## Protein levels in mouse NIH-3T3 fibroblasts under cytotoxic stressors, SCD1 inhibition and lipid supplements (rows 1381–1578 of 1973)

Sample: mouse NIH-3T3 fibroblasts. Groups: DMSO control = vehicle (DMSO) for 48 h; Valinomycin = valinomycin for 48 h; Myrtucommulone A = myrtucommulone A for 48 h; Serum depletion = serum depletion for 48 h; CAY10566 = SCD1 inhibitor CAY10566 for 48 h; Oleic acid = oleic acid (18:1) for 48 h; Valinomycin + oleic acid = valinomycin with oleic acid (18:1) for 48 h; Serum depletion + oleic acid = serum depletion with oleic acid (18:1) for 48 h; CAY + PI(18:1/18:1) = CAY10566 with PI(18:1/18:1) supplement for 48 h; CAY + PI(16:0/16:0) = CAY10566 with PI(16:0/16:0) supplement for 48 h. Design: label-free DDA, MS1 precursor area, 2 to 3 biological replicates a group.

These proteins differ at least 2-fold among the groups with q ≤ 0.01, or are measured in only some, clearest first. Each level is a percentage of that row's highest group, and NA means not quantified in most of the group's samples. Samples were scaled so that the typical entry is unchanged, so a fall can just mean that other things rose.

| Gene | Accession | Name | DMSO control | Valinomycin | Myrtucommulone A | Serum depletion | CAY10566 | Oleic acid | Valinomycin + oleic acid | Serum depletion + oleic acid | CAY + PI(18:1/18:1) | CAY + PI(16:0/16:0) |
| --- | --- | --- | --- | --- | --- | --- | --- | --- | --- | --- | --- | --- |
| Bcas2 | Q9D287 | Pre-mRNA-splicing factor SPF27 | 39 | 100 | 68 | 39 | 95 | 57 | 43 | 44 | 95 | 87 |
| Itgb3 | O54890 | Integrin beta-3 | 58 | 62 | 34 | 59 | 71 | 100 | NA | 93 | 69 | 86 |
| Tor1aip2 | Q9ER81 | Torsin-1A-interacting protein 2, isoform IFRG15 | NA | 74 | NA | 100 | NA | NA | NA | 95 | NA | 30 |
| Strn3 | Q9ERG2 | Striatin-3 | 80 | 48 | 37 | 100 | 36 | 72 | 41 | 70 | 43 | 65 |
| Hmgn5 | Q9JL35 | High mobility group nucleosome-binding domain-containing protein 5 | 77 | 93 | 36 | 82 | 83 | 100 | 40 | 76 | 88 | 88 |
| Rif1 | Q6PR54 | Telomere-associated protein RIF1 | 100 | NA | NA | 27 | 57 | NA | NA | NA | 44 | NA |
| Pfdn1 | Q9CWM4 | Prefoldin subunit 1 | 61 | 66 | 26 | 49 | 53 | 50 | 68 | 60 | 50 | 100 |
| Msn | P26041 | Moesin | 50 | 61 | 100 | 52 | 60 | 53 | 75 | 57 | 56 | 60 |
| Cops5 | O35864 | COP9 signalosome complex subunit 5 | NA | NA | 100 | 55 | 61 | NA | 88 | 27 | NA | NA |
| Csnk2a1 | Q60737 | Casein kinase II subunit alpha | 100 | 35 | 57 | 86 | 54 | 67 | 56 | 87 | 98 | 59 |
| Wls | Q6DID7 | Protein wntless homolog | 52 | NA | NA | 26 | NA | NA | NA | 100 | NA | NA |
| Rps12 | P63323 | Small ribosomal subunit protein eS12 | 53 | 94 | 70 | 45 | 74 | 66 | 100 | 43 | 44 | 60 |
| Mrps28 | Q9CY16 | Small ribosomal subunit protein bS1m | 30 | NA | NA | 83 | NA | 100 | NA | 82 | NA | NA |
| Naa10 | Q9QY36 | N-alpha-acetyltransferase 10 | NA | NA | 37 | NA | 32 | 34 | NA | 35 | 45 | 100 |
| Gchfr | P99025 | GTP cyclohydrolase 1 feedback regulatory protein | 28 | NA | NA | 29 | NA | 25 | NA | 100 | NA | NA |
| Rbfox2 | Q8BP71 | RNA binding protein fox-1 homolog 2 | NA | NA | NA | 90 | 35 | 20 | NA | 100 | 82 | 95 |
| Psmd3 | P14685 | 26S proteasome non-ATPase regulatory subunit 3 | 65 | 40 | 60 | 100 | 76 | 34 | 66 | 82 | 76 | 41 |
| Dhx36 | Q8VHK9 | ATP-dependent DNA/RNA helicase DHX36 | NA | NA | 53 | 26 | 17 | 100 | 14 | NA | 88 | 89 |
| Sf3b5 | Q923D4 | Splicing factor 3B subunit 5 | 35 | 65 | 100 | 46 | 84 | 52 | 83 | 47 | 68 | 52 |
| Nt5c2 | Q3V1L4 | Cytosolic purine 5'-nucleotidase | 30 | NA | NA | 100 | 32 | 39 | NA | NA | 27 | 42 |
| Myl12b | Q3THE2 | Myosin regulatory light chain 12B | 43 | 81 | 90 | 67 | 78 | 55 | 100 | 60 | 52 | 70 |
| Eif3j2 | Q66JS6 | Eukaryotic translation initiation factor 3 subunit J-B | 34 | 52 | 100 | 39 | 55 | 42 | 65 | 40 | 57 | 44 |
| Rad23b | P54728 | UV excision repair protein RAD23 homolog B | 48 | 86 | 92 | 56 | 43 | 36 | 100 | 75 | 37 | 56 |
| Yap1 | P46938 | Transcriptional coactivator YAP1 | 22 | 100 | NA | NA | NA | NA | NA | NA | NA | 63 |
| Gpd2 | Q64521 | Glycerol-3-phosphate dehydrogenase, mitochondrial | 56 | 53 | 63 | 100 | 53 | 48 | 38 | 77 | 44 | 67 |
| Aco1 | P28271 | Cytoplasmic aconitate hydratase | 83 | NA | 48 | 100 | 71 | NA | NA | 31 | 58 | 40 |
| Rack1 | P68040 | Small ribosomal subunit protein RACK1 | 80 | 100 | 86 | 68 | 95 | 41 | 87 | 55 | 84 | 100 |
| Rabep1 | O35551 | Rab GTPase-binding effector protein 1 | 26 | 47 | 100 | 94 | 29 | 36 | 43 | 54 | 38 | 90 |
| Prkacb | P68181 | cAMP-dependent protein kinase catalytic subunit beta | 100 | NA | NA | 85 | NA | NA | NA | 44 | 67 | 29 |
| Atl3 | Q91YH5 | Atlastin-3 | 69 | 86 | 94 | 100 | 41 | 71 | 24 | 75 | 50 | 39 |
| Ehd2 | Q8BH64 | EH domain-containing protein 2 | 75 | 43 | 71 | 73 | 30 | 75 | 52 | 100 | 38 | 41 |
| Ppfia2 | Q8BSS9 | Liprin-alpha-2 | NA | NA | NA | 23 | NA | NA | 67 | 34 | 100 | NA |
| Pabpn1 | Q8CCS6 | Polyadenylate-binding protein 2 | 73 | 100 | 74 | 61 | 96 | 77 | 82 | 67 | 44 | 59 |
| Trip12 | G5E870 | E3 ubiquitin-protein ligase TRIP12 | 77 | 62 | 31 | 56 | 37 | 58 | NA | 100 | 54 | 60 |
| H2-L | P01897 | H-2 class I histocompatibility antigen, L-D alpha chain | 38 | 33 | 100 | 36 | 42 | 44 | NA | 45 | 41 | 39 |
| Ubtf | P25976 | Nucleolar transcription factor 1 | 59 | 62 | 68 | 100 | 28 | 92 | 62 | 43 | 85 | 26 |
| Cpne1 | Q8C166 | Copine-1 | 70 | 93 | 100 | 75 | 61 | 52 | 57 | 85 | 47 | 74 |
| Rab32 | Q9CZE3 | Ras-related protein Rab-32 | 84 | NA | NA | 100 | 29 | 37 | NA | 55 | 77 | 61 |
| Uap1l1 | Q3TW96 | UDP-N-acetylhexosamine pyrophosphorylase-like protein 1 | 55 | 76 | 100 | 62 | 47 | 84 | 74 | 94 | 54 | 58 |
| Septin11 | Q8C1B7 | Septin-11 | 89 | 50 | 79 | 59 | 75 | 94 | 100 | 60 | 67 | 74 |
| Wdhd1 | P59328 | WD repeat and HMG-box DNA-binding protein 1 | NA | NA | 96 | 54 | NA | 100 | NA | 42 | 38 | 32 |
| Slc7a6os | Q7TPE5 | Probable RNA polymerase II nuclear localization protein SLC7A6OS | 28 | 98 | 100 | 71 | NA | 40 | NA | 39 | 41 | 77 |
| Cul5 | Q9D5V5 | Cullin-5 | 35 | 46 | NA | 88 | NA | NA | 86 | 37 | 48 | 100 |
| Dhx15 | O35286 | ATP-dependent RNA helicase DHX15 | 88 | 59 | 100 | 77 | 85 | 48 | 40 | 57 | 87 | 65 |
| Osbpl11 | Q8CI95 | Oxysterol-binding protein-related protein 11 | 25 | 94 | 34 | 89 | 39 | NA | 100 | NA | 74 | 84 |
| Pitpnb | P53811 | Phosphatidylinositol transfer protein beta isoform | 67 | 63 | 69 | 49 | 80 | 58 | 100 | 40 | 84 | 63 |
| Pdlim5 | Q8CI51 | PDZ and LIM domain protein 5 | 50 | 75 | 44 | 45 | 81 | 54 | 100 | 52 | 64 | 61 |
| Wdr26 | Q8C6G8 | WD repeat-containing protein 26 | NA | NA | 100 | 74 | NA | NA | NA | 21 | 28 | 34 |
| Plin4 | O88492 | Perilipin-4 | NA | NA | NA | 100 | NA | NA | 48 | 17 | NA | NA |
| Pfdn6 | Q03958 | Prefoldin subunit 6 | 37 | 67 | 99 | 51 | 79 | 54 | 100 | 46 | 45 | 62 |
| Pik3c2a | Q61194 | Phosphatidylinositol 4-phosphate 3-kinase C2 domain-containing subunit alpha | 47 | 93 | 77 | 40 | 74 | 60 | 100 | 59 | 57 | 70 |
| Paf1 | Q8K2T8 | RNA polymerase II-associated factor 1 homolog | 34 | 80 | 68 | 54 | 100 | 85 | 50 | 73 | 45 | 46 |
| Pde12 | Q3TIU4 | 2',5'-phosphodiesterase 12 | NA | 42 | 100 | 29 | NA | NA | NA | 36 | 81 | NA |
| Ehbp1l1 | Q99MS7 | EH domain-binding protein 1-like protein 1 | 35 | 42 | 77 | 97 | 46 | 59 | NA | 32 | 100 | 43 |
| Hdac1 | O09106 | Histone deacetylase 1 | 37 | 24 | 27 | 24 | NA | 39 | 62 | 29 | 27 | 100 |
| Dis3 | Q9CSH3 | Exosome complex exonuclease RRP44 | 100 | NA | NA | NA | NA | 30 | NA | NA | 45 | 55 |
| Rexo4 | Q6PAQ4 | RNA exonuclease 4 | NA | 100 | NA | 29 | NA | 90 | 93 | NA | NA | NA |
| Txndc17 | Q9CQM5 | Thioredoxin domain-containing protein 17 | 32 | 99 | 69 | 54 | 57 | 38 | 100 | 48 | 47 | 57 |
| Stub1 | Q9WUD1 | E3 ubiquitin-protein ligase CHIP | 79 | 49 | 62 | 100 | 81 | 72 | 36 | 68 | 95 | 78 |
| Tmx1 | Q8VBT0 | Thioredoxin-related transmembrane protein 1 | NA | NA | 100 | NA | NA | NA | NA | 48 | 33 | NA |
| Casp8ap2 | Q9WUF3 | CASP8-associated protein 2 | 45 | 73 | 100 | 38 | 55 | 45 | 78 | 46 | NA | 37 |
| Cnbp | P53996 | CCHC-type zinc finger nucleic acid binding protein | 66 | 96 | 74 | 76 | 51 | 96 | 100 | 32 | 36 | 75 |
| Herc4 | Q6PAV2 | Probable E3 ubiquitin-protein ligase HERC4 | 58 | NA | 58 | 96 | 56 | 71 | NA | 94 | 30 | 100 |
| Smarcb1 | Q9Z0H3 | SWI/SNF-related matrix-associated actin-dependent regulator of chromatin subfamily B member 1 | 87 | 39 | NA | 47 | 98 | 77 | NA | 52 | 100 | 72 |
| Srsf6 | Q3TWW8 | Serine/arginine-rich splicing factor 6 | 49 | 97 | 100 | 71 | 87 | 68 | 72 | 27 | 58 | 62 |
| Bola2 | Q8BGS2 | BolA-like protein 2 | 53 | 94 | 56 | 41 | 46 | 46 | 100 | 63 | 57 | 78 |
| Prrc2c | Q3TLH4 | Protein PRRC2C | 45 | 69 | 48 | 57 | 100 | 53 | 89 | 52 | 55 | 53 |
| Fxr2 | Q9WVR4 | RNA-binding protein FXR2 | NA | 86 | 38 | 100 | NA | NA | 48 | 98 | 57 | 59 |
| Picalm | Q7M6Y3 | Phosphatidylinositol-binding clathrin assembly protein | 45 | 81 | 37 | 70 | 84 | 88 | 100 | 75 | 48 | 52 |
| Tbc1d10b | Q8BHL3 | TBC1 domain family member 10B | 100 | NA | NA | 81 | NA | 82 | NA | NA | NA | 23 |
| Chtop | Q9CY57 | Chromatin target of PRMT1 protein | 82 | NA | NA | 61 | 90 | 40 | NA | 75 | NA | 100 |
| Sf3b3 | Q921M3 | Splicing factor 3B subunit 3 | 100 | 82 | 53 | 83 | 70 | 46 | 54 | 73 | 75 | 91 |
| Sec22b | O08547 | Vesicle-trafficking protein SEC22b | 58 | 66 | 91 | 67 | 52 | 62 | 67 | 100 | 79 | 39 |
| Mvb12a | Q78HU3 | Multivesicular body subunit 12A | 100 | 46 | NA | 21 | NA | NA | NA | 57 | 89 | NA |
| Ppp1r11 | Q8K1L5 | E3 ubiquitin-protein ligase PPP1R11 | 51 | 100 | 47 | 69 | 65 | 41 | 66 | 56 | 68 | 24 |
| Snrpb | P27048 | Small nuclear ribonucleoprotein-associated protein B | 48 | 56 | 100 | 39 | 64 | 51 | 47 | 41 | 58 | 59 |
| Macroh2a1 | Q9QZQ8 | Core histone macro-H2A.1 | 60 | 100 | 99 | 87 | 57 | 36 | 30 | 62 | 56 | 79 |
| Tpm4 | Q6IRU2 | Tropomyosin alpha-4 chain | 43 | 83 | 60 | 44 | 53 | 40 | 100 | 42 | 39 | 41 |
| Vapa | Q9WV55 | Vesicle-associated membrane protein-associated protein A | 64 | 59 | 100 | 65 | 42 | 57 | 73 | 78 | 58 | 60 |
| Mov10 | P23249 | Putative helicase MOV-10 | 39 | 18 | 57 | 52 | NA | NA | NA | 39 | 46 | 100 |
| Pdxk | Q8K183 | Pyridoxal kinase | 55 | 50 | 38 | 54 | 100 | 85 | 37 | 30 | 50 | 29 |
| Snrpd3 | P62320 | Small nuclear ribonucleoprotein Sm D3 | 47 | 95 | 100 | 56 | 64 | 55 | 76 | 56 | 58 | 45 |
| Gphn | Q8BUV3 | Gephyrin | 74 | 45 | 28 | 88 | 74 | 74 | 49 | 96 | 76 | 100 |
| Ube2b | P63147 | Ubiquitin-conjugating enzyme E2 B | NA | NA | 100 | NA | 36 | NA | 76 | NA | 18 | NA |
| Map7d1 | A2AJI0 | MAP7 domain-containing protein 1 | NA | NA | NA | 100 | 25 | NA | NA | 62 | NA | NA |
| Rpl7l1 | Q9D8M4 | Large ribosomal subunit protein uL30-like 1 | 81 | 98 | 44 | 51 | 100 | 92 | 47 | 58 | 100 | 89 |
| Anp32b | Q9EST5 | Acidic leucine-rich nuclear phosphoprotein 32 family member B | 100 | 88 | 53 | 84 | 84 | 94 | 47 | 97 | 100 | 85 |
| Mrpl13 | Q9D1P0 | Large ribosomal subunit protein uL13m | 29 | NA | NA | 48 | NA | NA | NA | 61 | 100 | 83 |
| Iqgap1 | Q9JKF1 | Ras GTPase-activating-like protein IQGAP1 | 91 | 87 | 89 | 92 | 63 | 46 | 100 | 99 | 69 | 90 |
| Pgls | Q9CQ60 | 6-phosphogluconolactonase | 85 | 74 | 75 | 70 | 79 | 100 | 45 | 90 | 88 | 74 |
| Rhox5 | P52651 | Homeobox protein Rhox5 | 68 | 100 | 70 | 94 | 61 | 47 | 74 | 34 | 43 | 62 |
| Acot9 | Q9R0X4 | Acyl-coenzyme A thioesterase 9, mitochondrial | 80 | 41 | 63 | 90 | 24 | 36 | 43 | 100 | 64 | 65 |
| Shmt1 | P50431 | Serine hydroxymethyltransferase, cytosolic | 79 | 47 | 51 | 40 | 100 | 83 | 62 | 70 | 73 | 69 |
| Msi2 | Q920Q6 | RNA-binding protein Musashi homolog 2 | 83 | 34 | NA | 78 | 36 | 53 | 66 | 100 | 93 | 87 |
| Slc38a2 | Q8CFE6 | Sodium-coupled neutral amino acid symporter 2 | NA | NA | NA | 25 | NA | NA | NA | NA | NA | 100 |
| Ptpn11 | P35235 | Tyrosine-protein phosphatase non-receptor type 11 | 77 | 38 | 47 | 100 | 57 | 44 | NA | 58 | 86 | 35 |
| Sp1 | O89090 | Transcription factor Sp1 | 45 | NA | NA | 28 | NA | 99 | NA | NA | NA | 100 |
| Nup43 | P59235 | Nucleoporin Nup43 | 19 | 63 | 100 | 24 | 62 | NA | NA | 71 | 24 | 49 |
| Ylpm1 | Q9R0I7 | YLP motif-containing protein 1 | 38 | 59 | 100 | 37 | 52 | 29 | 37 | 57 | 56 | 31 |
| Nck1 | Q99M51 | SH2/SH3 adapter protein Nck1 | 37 | NA | NA | NA | 30 | NA | NA | 100 | NA | 24 |
| Taok1 | Q5F2E8 | Serine/threonine-protein kinase TAO1 | 99 | 79 | 34 | 40 | NA | 64 | 56 | 100 | 42 | NA |
| Eif1a | Q60872 | Eukaryotic translation initiation factor 1A | 26 | 97 | NA | 100 | NA | NA | NA | 60 | 53 | 75 |
| Isy1 | Q69ZQ2 | Pre-mRNA-splicing factor ISY1 homolog | 27 | NA | NA | 28 | 100 | 42 | 27 | 24 | NA | 25 |
| Klc4 | Q9DBS5 | Kinesin light chain 4 | NA | NA | 100 | 60 | 90 | NA | NA | NA | NA | 22 |
| Atxn2l | Q7TQH0 | Ataxin-2-like protein | 50 | 80 | 52 | 53 | 59 | 55 | 100 | 43 | 62 | 81 |
| Kifbp | Q6ZPU9 | KIF-binding protein | 33 | NA | NA | NA | 27 | NA | 100 | NA | NA | NA |
| Lgals3 | P16110 | Galectin-3 | 49 | 75 | 100 | 59 | 64 | 68 | 91 | 83 | 44 | 37 |
| Nmt1 | O70310 | Glycylpeptide N-tetradecanoyltransferase 1 | 77 | 94 | 74 | 71 | 48 | 89 | 100 | 53 | 81 | 58 |
| Mpst | Q99J99 | 3-mercaptopyruvate sulfurtransferase | 92 | 52 | 54 | 92 | 66 | 88 | 44 | 100 | 74 | 70 |
| Wdr5 | P61965 | WD repeat-containing protein 5 | 74 | 47 | 61 | 82 | 81 | 50 | 49 | 25 | 64 | 100 |
| Mavs | Q8VCF0 | Mitochondrial antiviral-signaling protein | 59 | 31 | 78 | 62 | 64 | 100 | NA | 36 | 84 | 36 |
| Nrp2 | O35375 | Neuropilin-2 | NA | NA | NA | 54 | 31 | 32 | NA | 100 | 38 | 79 |
| Mcrip1 | Q3UGS4 | Mapk-regulated corepressor-interacting protein 1 | 63 | 84 | 33 | 61 | 84 | 91 | 100 | 42 | 86 | 58 |
| Arhgap17 | Q3UIA2 | Rho GTPase-activating protein 17 | 83 | 43 | 51 | 65 | 95 | 63 | 50 | 100 | 63 | 31 |
| Tomm22 | Q9CPQ3 | Mitochondrial import receptor subunit TOM22 homolog | 97 | 100 | 50 | 91 | 71 | 96 | 36 | 60 | 71 | 62 |
| Vps13c | Q8BX70 | Intermembrane lipid transfer protein VPS13C | NA | NA | NA | 27 | NA | NA | NA | 100 | NA | NA |
| Ubqln4 | Q99NB8 | Ubiquilin-4 | 26 | 100 | 56 | 48 | 25 | NA | 75 | 36 | 30 | 53 |
| Tpd52 | Q62393 | Tumor protein D52 | NA | NA | 100 | NA | NA | NA | NA | 20 | NA | 59 |
| Mlkl | Q9D2Y4 | Mixed lineage kinase domain-like protein | 43 | 67 | 100 | 34 | 53 | 63 | 86 | 58 | 48 | 55 |
| Iah1 | Q9DB29 | Isoamyl acetate-hydrolyzing esterase 1 homolog | 52 | 28 | NA | 72 | 63 | 74 | NA | 65 | 96 | 100 |
| Kank2 | Q8BX02 | KN motif and ankyrin repeat domain-containing protein 2 | 52 | NA | NA | 30 | NA | 100 | NA | 57 | NA | NA |
| Akr1b1 | P45376 | Aldo-keto reductase family 1 member B1 | 52 | 55 | 82 | 94 | 70 | 47 | 66 | 100 | 59 | 75 |
| Rbx1 | P62878 | E3 ubiquitin-protein ligase RBX1 | 73 | 100 | 55 | 92 | 38 | 61 | NA | 32 | 33 | 34 |
| Trap1 | Q9CQN1 | Heat shock protein 75 kDa, mitochondrial | 70 | 48 | 45 | 100 | 69 | 73 | 52 | 83 | 71 | 87 |
| Khdrbs1 | Q60749 | KH domain-containing, RNA-binding, signal transduction-associated protein 1 | 73 | 97 | 78 | 68 | 26 | 93 | 100 | 71 | 75 | 69 |
| Rprd1b | Q9CSU0 | Regulation of nuclear pre-mRNA domain-containing protein 1B | 99 | 100 | 64 | 59 | 67 | 48 | 44 | 48 | 96 | 73 |
| Ddx50 | Q99MJ9 | ATP-dependent RNA helicase DDX50 | 72 | 98 | 48 | 37 | NA | NA | NA | 95 | 57 | 100 |
| Psmd4 | O35226 | 26S proteasome non-ATPase regulatory subunit 4 | 82 | 88 | 46 | 69 | 100 | 58 | 51 | 76 | 84 | 82 |
| Snx2 | Q9CWK8 | Sorting nexin-2 | 75 | 73 | 57 | 100 | 57 | 51 | 32 | 96 | 51 | 31 |
| Ywhae | P62259 | 14-3-3 protein epsilon | 61 | 79 | 100 | 47 | 53 | 60 | 89 | 61 | 55 | 46 |
| Cyb5b | Q9CQX2 | Cytochrome b5 type B | 50 | 60 | 100 | 80 | 44 | 44 | 58 | 62 | 56 | 42 |
| Gnao1 | P18872 | Guanine nucleotide-binding protein G(o) subunit alpha | 55 | 42 | 48 | 89 | 60 | 81 | 54 | 100 | 64 | 43 |
| Fau | P62862 | Ubiquitin-like FUBI-ribosomal protein eS30 fusion protein | 62 | 98 | 94 | 42 | 99 | 76 | 100 | 58 | 66 | 68 |
| Ranbp2 | Q9ERU9 | E3 SUMO-protein ligase RanBP2 | 62 | 68 | 100 | 49 | 51 | 59 | 49 | 46 | 82 | 65 |
| Sardh | Q99LB7 | Sarcosine dehydrogenase, mitochondrial | 29 | 100 | 38 | 70 | NA | 36 | 53 | 40 | 88 | NA |
| Llgl1 | Q80Y17 | Lethal(2) giant larvae protein homolog 1 | 100 | 43 | 33 | 57 | 32 | 60 | 53 | 56 | 70 | 41 |
| Ddx46 | Q569Z5 | Probable ATP-dependent RNA helicase DDX46 | 35 | 100 | 67 | 52 | 83 | 40 | 46 | 54 | 70 | 71 |
| Tra2b | P62996 | Transformer-2 protein homolog beta | 60 | 81 | 70 | 60 | 64 | 47 | 100 | 39 | 49 | 50 |
| Pycr1 | Q922W5 | Pyrroline-5-carboxylate reductase 1, mitochondrial | 38 | NA | NA | 35 | 100 | 50 | NA | 48 | 55 | 68 |
| Eif2a | Q8BJW6 | Eukaryotic translation initiation factor 2A | 85 | 69 | 61 | 64 | 77 | 76 | 49 | 84 | 82 | 100 |
| Ap2a1 | P17426 | AP-2 complex subunit alpha-1 | 100 | 43 | 49 | 82 | 63 | 25 | 40 | 56 | 65 | 64 |
| Pld3 | O35405 | 5'-3' exonuclease PLD3 | NA | NA | 100 | NA | NA | NA | NA | NA | NA | 26 |
| Idh1 | O88844 | Isocitrate dehydrogenase [NADP] cytoplasmic | 48 | 41 | 100 | 84 | 52 | 44 | 56 | 65 | 63 | 44 |
| Rps6ka4 | Q9Z2B9 | Ribosomal protein S6 kinase alpha-4 | 100 | 72 | NA | 43 | 34 | 91 | 67 | 69 | 73 | 38 |
| Dclk1 | Q9JLM8 | Serine/threonine-protein kinase DCLK1 | 46 | NA | 82 | 74 | 51 | 87 | 49 | 100 | 41 | 61 |
| Lyar | Q08288 | Cell growth-regulating nucleolar protein | 69 | 100 | 56 | 43 | 86 | 42 | 77 | 40 | 69 | 87 |
| Crkl | P47941 | Crk-like protein | 67 | 89 | 100 | 66 | 42 | 61 | 65 | 79 | 55 | 62 |
| Thbs3 | Q05895 | Thrombospondin-3 | 29 | 50 | 96 | 19 | 56 | 49 | 100 | NA | 33 | 43 |
| Bid | P70444 | BH3-interacting domain death agonist | 36 | NA | 42 | 36 | NA | NA | 100 | 47 | 68 | 35 |
| Ubl7 | Q91W67 | Ubiquitin-like protein 7 | 44 | NA | NA | 26 | NA | NA | NA | 100 | NA | NA |
| Ppie | Q9QZH3 | Peptidyl-prolyl cis-trans isomerase E | 27 | NA | NA | 100 | NA | 57 | 39 | NA | 91 | 45 |
| Safb | D3YXK2 | Scaffold attachment factor B1 | 47 | 67 | 100 | 74 | 46 | 64 | 97 | 41 | 59 | 62 |
| Calm2 | P0DP27 | Calmodulin-2 | 57 | 37 | 64 | 62 | 60 | 100 | 58 | 82 | 86 | 61 |
| Adnp | Q9Z103 | Activity-dependent neuroprotector homeobox protein | 65 | NA | 24 | 43 | 29 | 51 | NA | 24 | 100 | 29 |
| Zmpste24 | Q80W54 | CAAX prenyl protease 1 homolog | 59 | 72 | 63 | 100 | 40 | 31 | 48 | 60 | 82 | 41 |
| Alg1 | Q921Q3 | Chitobiosyldiphosphodolichol beta-mannosyltransferase | NA | 53 | 100 | NA | NA | NA | 30 | 25 | NA | NA |
| Rab6a | P35279 | Ras-related protein Rab-6A | 86 | 83 | 79 | 100 | 47 | 83 | 72 | 93 | 91 | 50 |
| Hnrnpd | Q60668 | Heterogeneous nuclear ribonucleoprotein D0 | 41 | 66 | 100 | 49 | 74 | 44 | 78 | 45 | 49 | 48 |
| Gcn1 | E9PVA8 | Stalled ribosome sensor GCN1 | 71 | 100 | 39 | 88 | 55 | 63 | 48 | 50 | 56 | 57 |
| Aldh18a1 | Q9Z110 | Delta-1-pyrroline-5-carboxylate synthase | 61 | 50 | 62 | 86 | 89 | 46 | 52 | 71 | 100 | 95 |
| Niban1 | Q3UW53 | Protein Niban 1 | 24 | 45 | 100 | 25 | NA | 43 | NA | 34 | 39 | 44 |
| Mogs | Q80UM7 | Mannosyl-oligosaccharide glucosidase | 41 | 55 | 100 | 69 | 75 | 42 | 29 | 34 | 65 | 59 |
| Srsf2 | Q62093 | Serine/arginine-rich splicing factor 2 | 55 | 77 | 100 | 56 | 67 | 67 | 95 | 52 | 41 | 56 |
| Sdhb | Q9CQA3 | Succinate dehydrogenase [ubiquinone] iron-sulfur subunit, mitochondrial | 60 | 48 | 43 | 90 | 38 | 74 | 52 | 100 | 60 | 46 |
| Mrps18b | Q99N84 | Small ribosomal subunit protein mS40 | 73 | NA | NA | 30 | NA | NA | NA | 47 | 100 | 41 |
| Tbc1d5 | Q80XQ2 | TBC1 domain family member 5 | 36 | 41 | NA | NA | NA | NA | NA | 33 | NA | 100 |
| Etfdh | Q921G7 | Electron transfer flavoprotein-ubiquinone oxidoreductase, mitochondrial | 83 | 50 | 35 | 83 | 70 | 98 | NA | 100 | 64 | 72 |
| Mta2 | Q9R190 | Metastasis-associated protein MTA2 | 100 | 81 | 45 | 71 | 64 | 64 | 70 | 92 | 93 | 83 |
| Atp6v1a | P50516 | V-type proton ATPase catalytic subunit A | 66 | 50 | 100 | 76 | 50 | 73 | 50 | 81 | 66 | 55 |
| Tcof1 | O08784 | Treacle protein | 73 | 100 | 73 | 62 | 82 | 49 | 82 | 51 | 69 | 83 |
| Unc45a | Q99KD5 | Protein unc-45 homolog A | NA | NA | NA | NA | NA | NA | NA | 53 | 100 | 31 |
| Tradd | Q3U0V2 | Tumor necrosis factor receptor type 1-associated DEATH domain protein | 43 | 23 | 67 | 100 | 32 | NA | NA | 63 | 59 | NA |
| Afdn | Q9QZQ1 | Afadin | 68 | 53 | 45 | 54 | 65 | 65 | 40 | 76 | 100 | 84 |
| Rps27a | P62983 | Ubiquitin-ribosomal protein eS31 fusion protein | 53 | 70 | 69 | 41 | 59 | 55 | 100 | 37 | 63 | 65 |
| Ubxn4 | Q8VCH8 | UBX domain-containing protein 4 | 31 | 62 | NA | 97 | 35 | 74 | 100 | 68 | NA | NA |
| Sqor | Q9R112 | Sulfide:quinone oxidoreductase, mitochondrial | 28 | 43 | 86 | 67 | 70 | 43 | 100 | 41 | 47 | 60 |
| Cks1b | P61025 | Cyclin-dependent kinases regulatory subunit 1 | 76 | 65 | NA | 33 | 87 | 100 | NA | 52 | 32 | 63 |
| Cnn2 | Q08093 | Calponin-2 | 73 | 82 | 50 | 59 | 54 | 77 | 100 | 55 | 52 | 50 |
| Atp6v1f | Q9D1K2 | V-type proton ATPase subunit F | 34 | NA | NA | 57 | NA | 35 | NA | 100 | NA | 83 |
| Tpt1 | P63028 | Translationally-controlled tumor protein | 48 | 96 | 70 | 37 | 65 | 43 | 100 | 45 | 54 | 65 |
| Rab5a | Q9CQD1 | Ras-related protein Rab-5A | 62 | 55 | 63 | 70 | NA | NA | 55 | 100 | 41 | 39 |
| Cebpb | P28033 | CCAAT/enhancer-binding protein beta | 72 | NA | NA | 46 | NA | NA | 26 | 40 | NA | 100 |
| Senp3 | Q9EP97 | Sentrin-specific protease 3 | 100 | 31 | NA | 88 | 92 | NA | NA | 64 | 82 | 94 |
| Ppp2ca | P63330 | Serine/threonine-protein phosphatase 2A catalytic subunit alpha isoform | 77 | 63 | 29 | 93 | 64 | 51 | 57 | 94 | 100 | 68 |
| Eif1ax | Q8BMJ3 | Eukaryotic translation initiation factor 1A, X-chromosomal | 89 | 63 | 35 | 100 | NA | 53 | NA | 57 | 54 | 51 |
| Srpk2 | O54781 | SRSF protein kinase 2 | 79 | 44 | 40 | 86 | 41 | 40 | 43 | 85 | 83 | 100 |
| Nop58 | Q6DFW4 | Nucleolar protein 58 | 61 | 84 | 71 | 69 | 59 | 54 | 100 | 54 | 72 | 47 |
| Acp2 | P24638 | Lysosomal acid phosphatase | NA | 42 | 90 | 94 | 56 | 56 | 56 | 46 | 100 | 86 |
| Tnks1bp1 | P58871 | 182 kDa tankyrase-1-binding protein | 77 | 67 | 78 | 92 | 75 | 100 | 45 | 96 | 65 | 64 |
| Ank2 | Q8C8R3 | Ankyrin-2 | 63 | 24 | 32 | 55 | 67 | 70 | NA | 51 | 100 | 36 |
| Srp14 | P16254 | Signal recognition particle 14 kDa protein | 46 | 100 | 46 | 49 | 52 | 76 | 35 | 58 | 49 | 63 |
| Eef1g | Q9D8N0 | Elongation factor 1-gamma | 64 | 91 | 76 | 45 | 68 | 58 | 100 | 52 | 77 | 65 |
| Aip | O08915 | AH receptor-interacting protein | 100 | 65 | 62 | 83 | 45 | 59 | 74 | 93 | 68 | 55 |
| Pacsin2 | Q9WVE8 | Protein kinase C and casein kinase substrate in neurons protein 2 | 63 | 100 | 67 | 91 | 63 | 48 | 57 | 58 | 63 | 74 |
| Snrpc | Q62241 | U1 small nuclear ribonucleoprotein C | 43 | 40 | 100 | 53 | 65 | 65 | 59 | 66 | 31 | 33 |
| Cul1 | Q9WTX6 | Cullin-1 | 60 | NA | 67 | 100 | NA | 69 | NA | 34 | 24 | 26 |
| Nob1 | Q8BW10 | RNA-binding protein NOB1 | 48 | 73 | 66 | 46 | 74 | 51 | 42 | 36 | 71 | 100 |
| Brk1 | Q91VR8 | Protein BRICK1 | 50 | 100 | 79 | 98 | 41 | NA | 95 | 42 | 45 | 45 |